# Dose response of human iPSC-derived microglia-like cells to recombinant pleiotrophin

Human iPSC-derived microglia-like cells were exposed to recombinant pleiotrophin (PTN) at 30, 100, 300 or 1000 nM, or left untreated. PTN is a secreted heparin-binding cytokine that signals through receptors such as PTPRZ1, ALK and syndecans. In Alzheimer's disease mouse models it is made mainly by astrocytes but accumulates as protein in microglia, which makes it a candidate signal passed between these two cell types.

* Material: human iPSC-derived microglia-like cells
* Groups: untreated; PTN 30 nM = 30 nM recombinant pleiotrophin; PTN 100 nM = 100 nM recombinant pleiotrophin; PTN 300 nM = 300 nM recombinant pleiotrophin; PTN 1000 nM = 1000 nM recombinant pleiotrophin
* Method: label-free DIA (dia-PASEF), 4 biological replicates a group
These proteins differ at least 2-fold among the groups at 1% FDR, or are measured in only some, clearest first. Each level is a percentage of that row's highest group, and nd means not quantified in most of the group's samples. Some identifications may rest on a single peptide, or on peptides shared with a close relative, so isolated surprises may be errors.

Serglycin (SRGN) [P10124]: untreated = 27, PTN 30 nM = 26, PTN 100 nM = 25, PTN 300 nM = 20, PTN 1000 nM = 100; CD44 antigen (CD44) [P16070]: untreated = 37, PTN 30 nM = 42, PTN 100 nM = 37, PTN 300 nM = 46, PTN 1000 nM = 100; SLAM family member 8 (SLAMF8) [Q9P0V8]: untreated = 32, PTN 30 nM = 38, PTN 100 nM = 29, PTN 300 nM = 46, PTN 1000 nM = 100; Aminopeptidase N (ANPEP) [P15144]: untreated = 45, PTN 30 nM = 41, PTN 100 nM = 44, PTN 300 nM = 46, PTN 1000 nM = 100; Histone H2A type 2-C (H2AC20/H2AC18) [Q16777]: untreated = 12, PTN 30 nM = 15, PTN 100 nM = 100, PTN 300 nM = 29, PTN 1000 nM = 74; Toll-like receptor 8 (TLR8) [Q9NR97]: untreated = 44, PTN 30 nM = 47, PTN 100 nM = 49, PTN 300 nM = 47, PTN 1000 nM = 100; Thymosin beta-4 (TMSB4X) [P62328]: untreated = 24, PTN 30 nM = 22, PTN 100 nM = 100, PTN 300 nM = 35, PTN 1000 nM = 73; ADP-ribosyl cyclase/cyclic ADP-ribose hydrolase 1 (CD38) [P28907]: untreated = 35, PTN 30 nM = 39, PTN 100 nM = 38, PTN 300 nM = 46, PTN 1000 nM = 100; Sterol 26-hydroxylase, mitochondrial (CYP27A1) [Q02318]: untreated = 46, PTN 30 nM = 42, PTN 100 nM = 41, PTN 300 nM = 50, PTN 1000 nM = 100; Chitinase-3-like protein 1 (CHI3L1) [P36222]: untreated = 52, PTN 30 nM = 45, PTN 100 nM = 48, PTN 300 nM = 54, PTN 1000 nM = 100.
Liver carboxylesterase 1 (CES1) [P23141]: untreated = 47, PTN 30 nM = 45, PTN 100 nM = 52, PTN 300 nM = 54, PTN 1000 nM = 100; Low affinity immunoglobulin gamma Fc region receptor III-A (FCGR3A) [P08637]: untreated = 45, PTN 30 nM = 50, PTN 100 nM = 55, PTN 300 nM = 50, PTN 1000 nM = 100; Arf-GAP with SH3 domain, ANK repeat and PH domain-containing protein 2 (ASAP2) [O43150]: untreated = 29, PTN 30 nM = 53, PTN 100 nM = 40, PTN 300 nM = 71, PTN 1000 nM = 100; Tumor necrosis factor ligand superfamily member 13 (TNFSF13) [O75888]: untreated = 76, PTN 30 nM = 100, PTN 100 nM = 94, PTN 300 nM = 98, PTN 1000 nM = 39; Tyrosine-protein kinase JAK3 (JAK3) [P52333]: untreated = 52, PTN 30 nM = 53, PTN 100 nM = 45, PTN 300 nM = 59, PTN 1000 nM = 100; Major prion protein (PRNP) [P04156]: untreated = 43, PTN 30 nM = 63, PTN 100 nM = 73, PTN 300 nM = 86, PTN 1000 nM = 100; Leukocyte immunoglobulin-like receptor subfamily B member 2 (LILRB2) [Q8N423]: untreated = 51, PTN 30 nM = 61, PTN 100 nM = 46, PTN 300 nM = 55, PTN 1000 nM = 100; Arginase-1 (ARG1) [P05089]: untreated = 100, PTN 30 nM = 43, PTN 100 nM = 42, PTN 300 nM = 53, PTN 1000 nM = 29; Macrophage-expressed gene 1 protein (MPEG1) [Q2M385]: untreated = 50, PTN 30 nM = 58, PTN 100 nM = 51, PTN 300 nM = 48, PTN 1000 nM = 100; Aldehyde dehydrogenase 1A1 (ALDH1A1) [P00352]: untreated = 100, PTN 30 nM = 76, PTN 100 nM = 57, PTN 300 nM = 86, PTN 1000 nM = 47.
Transmembrane protein 176B (TMEM176B) [Q3YBM2]: untreated = 48, PTN 30 nM = 52, PTN 100 nM = 75, PTN 300 nM = 45, PTN 1000 nM = 100; Arginase-2, mitochondrial (ARG2) [P78540]: untreated = 55, PTN 30 nM = 50, PTN 100 nM = 58, PTN 300 nM = 67, PTN 1000 nM = 100; Ashwin (C2orf49) [Q9BVC5]: untreated = 49, PTN 30 nM = 100, PTN 100 nM = 73, PTN 300 nM = 89, PTN 1000 nM = 84.

Most of the changes appear only at 1000 nM, where myeloid surface and inflammatory proteins peak together, including CD44, CD38, serglycin, SLAMF8, TLR8, FCGR3A, LILRB2, JAK3 and chitinase-3-like protein 1. Prion protein instead climbs steadily across the dose range. Arginase-1 and ALDH1A1 are highest in untreated cells and lowest at the top dose, and the response at 1000 nM, a very high concentration, may not reflect physiological signalling.